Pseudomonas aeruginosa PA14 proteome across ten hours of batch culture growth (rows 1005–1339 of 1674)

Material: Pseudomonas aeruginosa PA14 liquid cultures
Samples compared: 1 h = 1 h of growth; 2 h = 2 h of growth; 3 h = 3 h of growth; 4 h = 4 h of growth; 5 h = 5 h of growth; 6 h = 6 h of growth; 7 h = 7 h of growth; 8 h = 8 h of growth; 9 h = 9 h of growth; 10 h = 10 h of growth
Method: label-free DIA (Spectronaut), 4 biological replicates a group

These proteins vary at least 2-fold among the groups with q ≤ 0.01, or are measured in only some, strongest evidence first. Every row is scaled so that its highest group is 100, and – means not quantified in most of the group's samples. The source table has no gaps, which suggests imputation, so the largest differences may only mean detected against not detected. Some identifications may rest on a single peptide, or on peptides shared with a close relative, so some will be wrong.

Id,Name,1 h,2 h,3 h,4 h,5 h,6 h,7 h,8 h,9 h,10 h
PA14_08500,Putative integral membrane protein,59,100,86,68,78,61,53,45,34,35
groEL,Chaperonin GroEL,78,96,100,85,58,56,53,50,48,53
PA14_41970,Macro domain-containing protein,54,31,25,43,84,94,88,76,100,50
PA14_15470,,53,90,51,50,46,100,31,34,27,44
PA14_52010,DnaA regulatory inactivator Hda,50,97,100,83,44,45,44,51,57,42
PA14_20860,Putative Tfp pilus assembly protein FimV,100,79,60,44,48,54,57,63,69,78
PA14_52130,Chain-length determining protein,42,40,45,39,44,55,51,77,80,100
plsX,Phosphate acyltransferase,73,93,100,75,52,50,54,54,49,44
PA14_15710,DUF2239 family protein,66,100,97,67,45,39,49,41,41,56
PA14_00875,,44,44,55,100,94,72,78,68,58,65
PA14_09380,Putative transporter,56,41,41,33,33,33,41,77,100,100
PA14_72500,DUF2782 domain-containing protein,22,24,24,17,26,80,26,17,23,100
PA14_64620,Putative oxidoreductase,74,100,99,46,51,50,52,47,47,53
ispH,4-hydroxy-3-methylbut-2-enyl diphosphate reductase,75,100,80,65,55,55,46,53,55,64
PA14_42260,,58,100,88,52,46,47,43,39,34,37
PA14_14510,,57,100,88,53,48,49,52,48,48,39
PA14_03855,Probable periplasmic polyamine binding protein,37,26,31,100,61,67,68,69,66,44
PA14_41430,,57,100,100,58,44,44,42,37,37,40
PA14_68530,"Putative 3-hydroxyacyl-CoA dehydrogenase, NAD binding domain",66,47,48,57,66,73,71,81,95,100
hisG,ATP phosphoribosyltransferase,82,97,100,65,51,49,51,51,49,65
PA14_51720,,76,100,93,57,49,61,51,60,71,67
PA14_41170,,26,52,58,100,34,43,34,60,70,53
PA14_42790,,60,98,100,65,46,48,42,49,49,53
PA14_06480,Putative hydrolase,44,34,52,100,37,36,29,33,38,33
PA14_05020,Uncharacterized protein,100,52,28,35,22,26,32,84,84,97
PA14_56160,,47,53,74,97,100,84,78,69,65,67
PA14_62560,,72,100,94,72,56,54,58,50,47,51
PA14_61530,,37,35,35,34,48,100,42,39,74,64
PA14_41830,,55,100,87,70,52,54,52,48,44,39
PA14_10220,,57,100,99,75,77,69,64,56,49,53
infA,Translation initiation factor IF-1,51,100,81,64,43,42,34,33,37,34
PA14_50570,Tetratricopeptide repeat protein,48,46,70,100,80,77,83,78,68,62
PA14_68280,TRAP transporter small permease protein,39,9,18,18,30,27,15,40,46,100
PA14_19630,,61,88,100,75,42,45,48,42,44,39
rlmE,Ribosomal RNA large subunit methyltransferase E,55,100,81,51,34,35,35,37,38,32
PA14_58375,Probable metallopeptidase,46,47,73,100,83,79,80,84,91,76
PA14_03150,Putative membrane protein,39,21,21,29,46,79,70,87,82,100
PA14_20670,Putative glutamine synthetase,60,47,42,70,72,72,100,95,94,71
PA14_39610,YcaO domain-containing protein,72,98,100,74,64,52,48,51,50,51
PA14_56540,Putative flavoprotein,41,27,28,77,83,75,80,70,100,52
PA14_06130,Virginiamycin B lyase,58,49,39,34,47,76,45,48,98,100
PA14_04640,Putative SAM-dependent methyltransferase,67,96,100,59,58,55,48,48,49,52
PA14_50860,Collagen-like protein,55,88,100,80,91,75,68,62,55,47
PA14_50930,Uncharacterized protein,43,33,31,41,48,49,82,57,100,49
PA14_10730,Pyrimidine/purine nucleotide 5'-monophosphate nucleosidase,45,57,75,100,82,72,72,64,58,51
ruvA,Holliday junction branch migration complex subunit RuvA,40,86,100,73,46,40,56,47,42,38
PA14_71750,"Putative transcriptional regulator, LysR family",53,72,100,83,68,51,44,40,41,48
PA14_58010,Tetratricopeptide repeat protein,21,23,20,21,23,24,25,33,56,100
PA14_09160,,30,49,45,83,69,100,65,71,78,63
PA14_28630,Putative hydrolase,60,100,79,44,50,43,43,41,43,52
PA14_55890,,47,42,43,42,54,77,100,90,85,93
PA14_06980,Putative dehydrogenase,53,46,49,63,91,99,85,89,81,100
PA14_27580,Putative glutathione S-transferase,38,42,35,56,61,87,88,93,100,43
PA14_65080,,92,100,90,60,63,59,61,56,50,57
PA14_53980,2-methylaconitate cis-trans isomerase PrpF,58,47,49,61,77,89,88,89,100,85
PA14_47550,Glutathione peroxidase,45,40,29,26,34,100,26,29,61,48
PA14_67470,DUF924 domain-containing protein,62,56,37,47,69,74,100,89,82,76
PA14_38340,Putative ring-cleaving dioxygenase,94,41,42,34,39,46,53,81,100,60
PA14_01560,,100,52,42,45,53,59,34,26,31,55
PA14_11690,,83,97,100,74,62,56,64,47,42,40
PA14_57490,UPF0102 protein PA14_57490,36,39,35,24,86,81,100,64,56,73
PA14_20780,Putative sensor histidine kinase/response regulator,65,43,41,36,49,54,67,83,100,73
PA14_15030,,44,63,72,100,94,97,97,88,78,66
PA14_14750,,77,100,56,46,34,42,49,79,86,63
PA14_69910,,65,100,98,70,66,55,49,50,49,50
PA14_53590,Uncharacterized protein,59,41,52,86,67,86,75,88,100,85
PA14_21730,,52,67,100,51,44,45,43,40,39,47
PA14_44060,,100,37,27,22,47,39,43,31,21,27
PA14_22870,Uncharacterized protein,100,92,67,60,21,52,46,32,36,30
PA14_16710,,90,93,100,58,42,44,56,39,37,43
PA14_14975,DUF937 domain-containing protein,95,41,36,29,47,58,100,44,45,98
PA14_00990,ImpA N-terminal domain-containing protein,44,35,48,100,89,52,56,43,36,42
PA14_66480,Putative ATPase nvolved in chromosome partitioning,62,59,47,57,56,70,98,91,100,82
PA14_34880,"Putative transcriptional regulator, GntR family",46,44,49,48,42,49,58,77,100,86
PA14_57200,Putative glutathione S-transferase,45,40,34,38,42,52,46,80,100,65
rlmH,Ribosomal RNA large subunit methyltransferase H,80,100,82,61,49,54,47,55,57,48
surE,5'-nucleotidase SurE,65,91,100,98,52,49,53,50,52,47
PA14_03080,Putative acetyltransferase,12,14,14,11,100,14,65,14,13,31
PA14_69260,,57,42,36,40,43,58,60,64,68,100
ribA,GTP cyclohydrolase-2,55,100,95,72,50,49,54,53,54,48
PA14_00210,Putative lysin domain,45,60,57,63,75,100,70,71,89,84
PA14_72690,Putative glutamine synthetase,49,49,79,100,82,58,56,50,47,51
PA14_07530,,72,97,100,70,62,54,56,50,48,52
PA14_50130,,45,92,100,77,56,54,52,56,48,58
PA14_55920,Putative type II secretion system protein,54,42,37,38,68,90,60,95,100,73
PA14_43490,Putative cyanate MFS transporter,52,100,84,50,33,33,35,29,29,62
fbp,"Fructose-1,6-bisphosphatase class 1",48,86,100,91,66,60,59,58,65,52
PA14_18210,"Putative deoxyribonuclease, TatD family",42,28,32,35,100,79,90,82,75,96
PA14_42680,YncE family protein,59,86,100,43,43,43,44,40,39,50
PA14_42250,,51,100,73,43,46,38,37,37,36,31
PA14_42300,,39,100,48,37,38,36,36,31,30,34
PA14_34510,,52,45,42,38,41,41,41,43,100,77
PA14_26500,,53,100,77,58,49,47,45,38,41,34
PA14_49840,,56,47,46,56,64,69,74,87,97,100
PA14_25730,,69,99,100,76,58,54,48,50,48,54
fabZ,3-hydroxyacyl-[acyl-carrier-protein] dehydratase FabZ,71,100,82,60,52,49,52,47,37,33
PA14_69130,,86,81,100,66,59,49,43,37,36,41
PA14_49280,Probable transglycolase,48,56,59,48,65,100,31,43,77,71
PA14_36560,DUF3509 domain-containing protein,27,22,23,22,37,33,100,53,36,23
PA14_45480,DUF2802 domain-containing protein,52,39,46,49,53,65,69,75,71,100
PA14_20690,DUF2064 domain-containing protein,52,41,41,35,47,55,62,77,100,64
PA14_67270,,54,43,44,38,58,60,67,72,73,100
PA14_40980,Putative Enoyl-CoA hydratase,50,47,48,64,71,83,75,93,100,87
PA14_51930,,62,36,37,41,73,61,58,60,64,100
hscA,Chaperone protein HscA homolog,85,100,82,55,50,50,56,59,61,75
PA14_13830,,67,53,53,100,44,41,39,34,32,29
PA14_08470,Protoporphyrinogen IX oxidase,42,100,49,51,24,28,32,31,33,23
PA14_51880,,100,40,41,41,54,52,73,52,43,43
PA14_01640,"Putative transcriptional regulator, LysR family",42,39,68,63,100,97,94,81,85,68
PA14_13170,P-type Cu(2+) transporter,52,32,28,41,57,67,74,92,100,99
PA14_65010,Cytokinin riboside 5'-monophosphate phosphoribohydrolase,56,100,97,60,52,38,35,33,28,32
PA14_03800,,49,72,100,77,55,53,59,53,53,53
PA14_30570,,54,47,45,40,60,100,47,45,67,72
PA14_42470,,51,100,51,53,55,46,47,41,39,37
PA14_53300,Thioredoxin peroxidase,100,53,44,35,34,39,43,69,96,97
PA14_14810,Fe-S assembly protein IscX,16,100,71,49,24,19,19,27,27,22
PA14_13300,,63,51,48,100,69,53,49,46,42,48
PA14_68340,,48,31,33,100,50,66,55,77,90,54
PA14_45960,,29,42,51,70,60,51,100,90,79,53
PA14_43810,Putative cytochrome c,49,64,98,100,57,51,43,44,43,45
PA14_08420,Putative HIT family protein,70,33,34,32,33,35,34,40,68,100
PA14_53420,,83,66,42,49,64,71,77,87,100,78
lap,Aminopeptidase,37,37,34,33,100,55,64,54,43,61
PA14_34830,Putative regulatory protein,48,40,40,47,62,78,78,100,92,70
PA14_22710,,88,61,47,49,65,73,100,92,97,95
PA14_47090,Serine protease,72,54,53,46,66,69,81,77,89,100
PA14_51570,Uncharacterized protein,30,65,69,100,20,33,67,63,40,19
guaA,GMP synthase [glutamine-hydrolyzing],72,99,100,84,64,64,60,59,61,49
PA14_52060,Dehydrogenase,64,64,52,45,68,98,67,82,100,92
PA14_08540,Putative metallopeptidase,100,76,70,49,59,45,45,40,39,42
PA14_44820,5-hydroxyisourate hydrolase,93,47,40,53,100,95,99,85,81,66
PA14_41500,Putative lyase,36,35,33,33,35,42,36,48,78,100
PA14_68330,,75,39,40,96,76,94,92,99,100,74
PA14_29060,Putative transcriptional regulator,51,42,44,44,83,88,79,81,100,66
PA14_24080,,52,42,53,83,72,79,84,98,100,97
PA14_48620,Putative clavaminic acid synthetase,34,28,28,30,55,100,48,36,28,27
PA14_25220,Peptidoglycan-binding protein CsiV,46,100,70,33,55,100,33,41,66,59
PA14_43610,Putative AMP-binding protein,53,38,39,37,39,51,78,100,97,96
PA14_30710,Putative activator of osmoprotectant transporter,65,90,100,79,62,56,48,57,56,58
PA14_04700,Sel1 repeat family protein,63,69,53,66,96,100,74,42,24,27
PA14_51020,Antitoxin Xre/MbcA/ParS-like toxin-binding domain-containing protein,51,100,83,100,22,44,32,67,56,14
PA14_27910,Putative thioesterase,69,100,86,84,55,56,44,50,52,58
PA14_32140,,43,98,96,100,25,17,15,28,39,26
atpH,ATP synthase subunit delta,63,100,94,77,56,57,59,62,57,43
PA14_58860,DUF3094 domain-containing protein,60,25,23,34,100,70,93,82,77,85
PA14_51290,,98,66,55,48,65,66,83,73,77,100
PA14_05970,Retropepsin-like aspartic endopeptidase domain-containing protein,41,62,44,21,74,100,26,39,64,99
tsaC,Threonylcarbamoyl-AMP synthase,33,84,91,91,100,88,73,67,67,36
PA14_68820,,65,51,49,69,73,81,76,93,100,86
PA14_61190,Putative hemolysin activation/secretion protein,100,63,50,45,55,60,66,74,85,69
PA14_54570,DUF112 domain-containing protein,34,42,37,48,88,100,62,73,73,90
PA14_02090,"Putative transcriptional regulator, TetR family",59,53,48,63,99,92,100,89,75,74
lnt,Apolipoprotein N-acyltransferase,40,65,82,100,57,59,45,53,58,55
PA14_57870,Intermembrane phospholipid transport system permease protein MlaE,51,93,100,78,59,60,43,51,53,39
PA14_46120,,49,38,50,100,87,62,65,58,54,59
nuoH,NADH-quinone oxidoreductase subunit H,60,88,100,84,47,45,37,49,59,57
PA14_53810,Activator of Hsp90 ATPase homologue 1/2-like C-terminal domain-containing protein,50,38,29,35,38,62,78,90,100,49
PA14_66720,,50,73,100,78,49,49,47,48,50,46
PA14_17600,Putative secreted protein,82,73,62,35,57,100,55,64,82,62
PA14_43520,DUF4892 domain-containing protein,45,44,40,35,59,100,49,57,98,91
PA14_63360,Putative peroxiredoxin,57,47,41,71,74,87,83,87,100,91
PA14_15120,Putative membrane or periplasmic protein,46,38,32,31,28,100,28,29,49,31
PA14_42090,Putative acyl-CoA thiolase,65,52,48,51,60,62,73,77,100,77
ribH,"6,7-dimethyl-8-ribityllumazine synthase",61,100,92,76,61,58,62,63,54,22
PA14_15870,Putative acetyltransferase,37,30,31,30,45,40,96,100,80,66
PA14_43740,Putative 5-oxo-L-prolinase,46,37,38,35,54,55,100,59,74,72
PA14_56830,,88,63,66,46,47,49,70,74,77,100
PA14_67050,"Putative amino acid ABC transporter, periplasmic amino acid-binding protein",72,94,82,45,98,100,87,91,91,87
PA14_43530,Putative glutathione S-transferase,63,52,46,65,64,70,71,90,100,73
PA14_57060,Peptide chain release factor RF-3,61,100,85,56,63,55,51,48,46,60
hutI,Imidazolonepropionase,66,51,47,57,66,72,86,100,92,96
mtr,Tryptophan-specific transport protein,72,100,99,84,80,70,60,53,52,22
PA14_57300,,71,79,100,80,91,71,62,52,44,52
PA14_13260,,58,49,46,93,100,64,58,58,48,55
PA14_36660,Putative Zn-dependent alcohol dehydrogenase,45,41,41,36,41,46,54,76,100,66
PA14_19100,,40,36,35,34,40,46,55,70,100,47
PA14_39070,Peptidase inhibitor I78 family protein,57,74,85,100,30,53,56,58,75,55
PA14_41030,SnoaL-like domain-containing protein,79,29,28,31,34,40,59,65,100,55
PA14_16640,Putative lipoprotein,71,51,41,59,49,60,74,94,99,100
PA14_05740,,51,42,44,40,99,100,76,42,40,37
PA14_48600,Putative AMP-binding enzyme,25,22,23,24,38,100,56,28,25,21
PA14_26990,Terminase,45,30,30,40,48,74,74,100,74,61
metXS,Homoserine O-succinyltransferase,54,71,100,65,58,56,52,48,47,50
PA14_50970,,60,48,41,50,68,70,85,84,100,74
PA14_49880,YfiR family protein,69,58,55,41,31,71,57,70,100,83
PA14_29240,Putative hydrolase,68,100,53,48,25,23,26,27,24,25
PA14_07110,"Putative transcriptional regulator, ArsR family",47,69,100,65,42,50,40,42,40,36
PA14_19920,Dihydrolipoamide acetyltransferase component of pyruvate dehydrogenase complex,69,51,47,40,48,52,65,71,100,81
PA14_01030,Type VI secretion system tube protein Hcp,48,31,61,100,90,92,68,66,72,59
PA14_41880,Universal stress protein,61,50,45,51,57,56,70,69,100,76
PA14_69820,,100,92,85,68,42,47,63,68,68,71
PA14_36270,Putative 3-hydroxyisobutyrate dehydrogenase,65,87,100,99,46,48,41,63,71,78
PA14_71850,cyclic-guanylate-specific phosphodiesterase,100,40,19,11,12,56,45,27,29,25
cobQ,Cobyric acid synthase,69,80,100,75,66,55,53,50,48,52
PA14_50810,Probable outer membrane protein,100,75,73,43,46,55,59,62,52,55
PA14_71440,,47,88,100,94,48,58,51,66,66,46
PA14_44120,Putative 3-hydroxyisobutyrate dehydrogenase,49,30,29,57,53,66,85,97,100,55
PA14_39470,Uncharacterized protein,91,74,74,100,85,84,44,61,49,29
PA14_63890,Putative short-chain dehydrogenase,54,100,98,70,35,36,36,33,33,45
PA14_58130,,92,91,100,73,62,60,60,56,53,48
PA14_03163,Antitoxin SocA-like Panacea domain-containing protein,37,51,61,64,100,74,67,65,69,48
PA14_40890,Putative short-chain dehydrogenase,60,48,47,66,72,82,94,98,100,77
PA14_52520,Uncharacterized protein,63,83,100,70,57,48,47,47,45,38
PA14_50640,Uncharacterized protein,100,86,64,66,35,33,59,41,33,23
PA14_24760,,59,31,27,40,80,61,100,60,55,72
PA14_20150,,39,33,34,72,96,54,100,62,49,45
PA14_36000,,55,46,40,44,79,90,70,75,58,100
PA14_36350,Clp protease,38,27,27,27,31,26,29,43,60,100
PA14_68860,,34,68,52,55,35,42,31,70,66,100
PA14_35780,Ferritin-like domain-containing protein,50,40,41,66,100,59,38,38,27,29
PA14_62630,,64,45,43,42,54,59,68,76,100,87
hutH,Histidine ammonia-lyase,45,40,40,38,45,48,67,85,80,100
PA14_14060,Putative long-chain-fatty-acid-CoA ligase,50,40,40,38,51,64,100,92,94,93
PA14_10570,,55,90,60,100,35,37,79,24,52,38
PA14_04860,,48,76,100,92,47,53,49,54,54,46
PA14_03790,Putative sensory box/GGDEF domain protein,45,41,43,36,57,55,75,91,95,100
PA14_05640,,12,9,9,11,100,69,11,57,67,14
PA14_57180,Corrinoid adenosyltransferase,60,47,50,60,78,89,88,92,100,75
PA14_66640,,58,46,51,65,100,90,76,70,68,91
PA14_52460,,63,100,76,54,47,49,49,46,45,51
hchA,Protein/nucleic acid deglycase HchA,73,58,50,56,75,84,82,87,100,96
PA14_09940,,35,31,33,32,37,40,53,76,100,51
PA14_38395,Resistance-Nodulation-Cell Division (RND) multidrug efflux membrane fusion protein,47,84,100,56,45,43,43,42,41,45
PA14_23590,Putative transcriptional regulator,87,100,96,54,34,38,48,43,42,55
PA14_21850,Putative transcriptional regulator,100,45,36,45,34,30,32,32,28,31
PA14_36520,Hemerythrin-like domain-containing protein,36,33,34,29,37,100,93,59,35,36
tmk,Thymidylate kinase,89,100,88,60,51,56,49,57,60,61
ihfA,Integration host factor subunit alpha,78,47,41,72,66,76,69,91,100,85
PA14_09890,,100,97,49,43,58,57,59,49,50,61
PA14_22460,"Putative hydrolase, alpha/beta fold family",49,52,55,61,95,91,100,87,79,81
folD,Bifunctional protein FolD,83,100,77,68,61,57,60,53,55,45
PA14_51980,Arsenate reductase,100,81,41,48,40,48,43,50,51,52
PA14_11130,Putative short chain dehydrogenase,93,64,49,54,61,73,84,90,100,91
PA14_54690,,72,56,47,47,63,67,69,80,100,86
PA14_51050,,55,44,45,52,69,75,72,85,100,67
PA14_53490,Phospholipid/glycerol acyltransferase domain-containing protein,77,99,100,74,73,60,50,53,48,53
PA14_63150,,100,98,55,56,56,54,46,42,38,37
PA14_61410,PhnB-like domain-containing protein,61,49,36,44,60,71,74,98,100,69
PA14_05990,,34,37,43,81,53,79,48,75,93,100
PA14_44300,,53,49,64,100,70,65,75,65,63,69
PA14_52330,Uncharacterized protein,38,100,87,68,46,23,31,26,32,31
aceK,Isocitrate dehydrogenase kinase/phosphatase,57,43,47,63,60,62,64,80,100,94
PA14_25130,PasA protein,100,60,50,51,42,61,78,83,86,84
PA14_37610,,47,60,82,100,84,91,85,94,100,76
PA14_68440,"Putative oxidoreductase, molybdopterin-binding",100,95,43,44,49,43,42,48,47,43
PA14_70550,Putative epimerase,66,100,100,89,49,50,52,62,67,62
PA14_70440,,65,100,86,70,63,69,59,55,58,47
PA14_69300,Putative iron permease protein,58,100,96,67,61,43,48,49,47,45
PA14_01960,Putative RND efflux membrane fusion protein,57,49,58,60,60,76,76,91,85,100
PA14_61430,Aminopeptidase,87,100,97,95,57,49,68,61,48,42
PA14_54040,Probable amino acid permease,46,69,100,73,42,47,41,41,40,42
PA14_19430,acetyl-CoA C-acyltransferase,42,44,50,63,55,88,100,84,89,82
PA14_12840,"Possible acetyltransferase, GNAT family",63,22,18,23,49,75,100,68,89,52
PA14_22620,,83,84,100,96,50,49,45,51,50,35
PA14_32410,,49,47,46,71,79,87,78,91,100,84
PA14_69370,,100,54,44,62,63,76,87,86,76,96
PA14_58840,DUF1780 domain-containing protein,38,39,42,68,45,62,49,82,100,94
PA14_25820,Putative lipoprotein,74,42,44,59,100,92,95,92,92,92
PA14_19600,HopJ type III effector protein,59,100,63,74,24,32,44,45,49,40
thyA,Thymidylate synthase,49,94,100,93,66,60,47,53,58,42
PA14_12100,,63,100,95,87,62,65,72,69,58,44
PA14_11340,,82,98,100,79,55,48,59,52,48,48
PA14_56030,Putative glycosyl transferase,45,39,39,41,62,65,85,84,100,73
PA14_04520,DUF2868 domain-containing protein,61,49,57,68,86,88,100,93,94,86
PA14_05840,,72,50,45,73,69,70,96,89,100,77
PA14_56700,Chromosome segregation ATPase,75,91,100,79,84,67,66,57,47,57
lgt,Phosphatidylglycerol--prolipoprotein diacylglyceryl transferase,38,67,100,90,44,41,40,60,59,44
mdcC,Malonate decarboxylase acyl carrier protein,100,30,35,37,39,33,31,37,31,27
PA14_50290,,76,45,53,51,60,82,80,98,100,89
PA14_39440,Cytochrome c domain-containing protein,57,49,58,96,92,100,80,82,77,71
PA14_70930,Putative long-chain acyl-CoA thioester hydrolase,80,47,43,45,61,72,65,72,78,100
PA14_20740,,58,85,87,45,95,100,75,68,61,60
PA14_37080,Putative transcriptional regulator,43,40,45,100,82,59,74,66,60,57
PA14_13240,,19,91,74,70,50,63,40,68,92,100
PA14_68620,Phosphatidic acid phosphatase type 2/haloperoxidase domain-containing protein,50,76,100,85,43,48,44,50,54,31
PA14_06530,,100,82,65,56,41,54,46,76,93,76
PA14_35210,"Putative transcriptional regulator, TetR family",82,52,47,70,94,90,100,95,83,99
PA14_00480,DUF1161 domain-containing protein,33,30,31,29,48,76,46,51,44,100
PA14_04730,Glutathione hydrolase proenzyme,82,82,74,49,88,77,85,95,100,99
lpxH,"UDP-2,3-diacylglucosamine hydrolase",69,95,100,87,66,62,59,55,56,47
PA14_61480,,54,94,100,72,92,54,28,37,42,43
PA14_18750,,50,100,79,64,33,45,33,44,52,37
PA14_47320,DUF2937 family protein,67,47,52,68,91,93,79,96,100,71
tpiA,Triosephosphate isomerase,70,100,87,67,46,53,50,54,58,49
PA14_06260,"Putative transcriptional regulator, LysR family",51,46,50,90,79,92,67,94,100,59
PA14_05150,,54,90,100,87,49,49,56,61,68,59
PA14_22670,,67,47,43,62,68,76,68,84,78,100
PA14_64090,,100,74,65,47,53,48,78,53,38,45
PA14_53910,,53,42,44,47,62,75,86,88,100,93
PA14_52000,DUF2069 domain-containing protein,66,91,100,77,55,51,17,43,47,37
PA14_38210,Putative methylase,51,39,39,35,46,42,40,53,100,71
ubiC,Probable chorismate pyruvate-lyase,51,53,33,67,84,100,85,93,92,65
PA14_22680,,61,49,53,66,82,74,79,93,100,97
PA14_64590,Putative MFS transporter,98,100,82,58,55,47,44,45,41,61
PA14_29850,,24,72,79,100,86,82,61,71,96,49
rlmD,23S rRNA (uracil(1939)-C(5))-methyltransferase RlmD,65,94,100,83,60,58,48,58,65,60
PA14_36010,Transcriptional regulator,97,100,72,37,41,70,32,53,94,85
PA14_13600,Putative binding protein component of ABC transpor,42,43,43,42,47,63,66,74,100,62
PA14_06170,,53,48,47,41,44,54,56,60,94,100
PA14_30430,Thiosulfate sulfurtransferase,58,48,48,56,64,65,72,72,84,100
PA14_16410,Putative MFS transporter,36,34,35,34,42,49,87,88,56,100
PA14_13580,Quaternary amine transport ATP-binding protein,49,39,39,48,76,71,78,100,72,83
PA14_29410,Putative serine/threonine dehydratase,63,47,47,55,75,73,79,95,100,94
PA14_48160,histidine kinase,66,57,53,48,65,70,96,100,82,96
PA14_51480,HPt domain-containing protein,91,61,44,68,77,87,90,98,100,90
PA14_69200,,100,67,41,41,44,45,39,45,35,41
PA14_15770,NGG1p interacting factor NIF3,29,29,32,59,42,74,93,86,100,41
PA14_20530,Uncharacterized protein,36,36,34,51,66,100,89,59,92,62
PA14_09680,histidine kinase,69,100,80,64,60,52,54,48,45,52
PA14_62810,,100,79,65,49,73,55,55,47,40,53
glk,Glucokinase,49,49,79,100,54,53,62,54,51,56
PA14_71780,"Putative transcriptional regulator, RpiR family",57,98,100,95,57,55,63,64,63,38
PA14_22570,,73,52,44,57,90,100,95,98,92,71
PA14_58770,,56,83,88,100,43,40,45,45,58,37
PA14_52050,,80,100,82,51,50,52,51,48,49,57
PA14_70690,,59,54,55,50,78,100,90,69,66,68
PA14_47070,Heme-binding protein,14,14,14,13,37,100,17,14,13,24
PA14_35290,,53,100,94,63,62,61,56,51,48,55
PA14_48100,,61,53,54,43,64,67,72,70,73,100
PA14_02180,,62,47,48,43,52,60,61,78,100,79
PA14_06460,Putative hydrolase,54,38,55,100,63,55,48,50,47,45
PA14_20180,,41,37,37,100,42,37,38,38,36,34
PA14_38500,"Putative transcriptional regulator, IclR family",77,53,47,63,80,90,91,88,93,100
PA14_13800,,52,46,47,100,67,61,56,56,54,50
PA14_51190,Thiolase C-terminal domain-containing protein,54,46,43,47,94,85,80,79,65,100
PA14_46620,Putative pyridine nucleotide-disulphide oxidoreductase,28,63,57,57,64,73,90,100,99,49
rnfG,Ion-translocating oxidoreductase complex subunit G,89,97,100,90,68,34,50,53,51,46
PA14_58550,,54,79,100,88,70,57,59,64,61,47
PA14_13430,,58,68,100,65,55,56,55,50,51,50
PA14_48660,Putative membrane protein,44,35,46,34,71,70,64,78,70,100
PA14_60410,CreA protein,81,79,68,44,69,91,65,81,92,100
PA14_13650,Putative sugar phosphatase,37,50,50,64,100,88,75,73,82,35
PA14_19380,Putative transcriptional regulator,30,32,31,100,26,40,29,48,71,29
PA14_65270,,89,92,100,92,49,63,68,73,82,66
PA14_42450,,58,100,86,69,76,57,60,52,46,55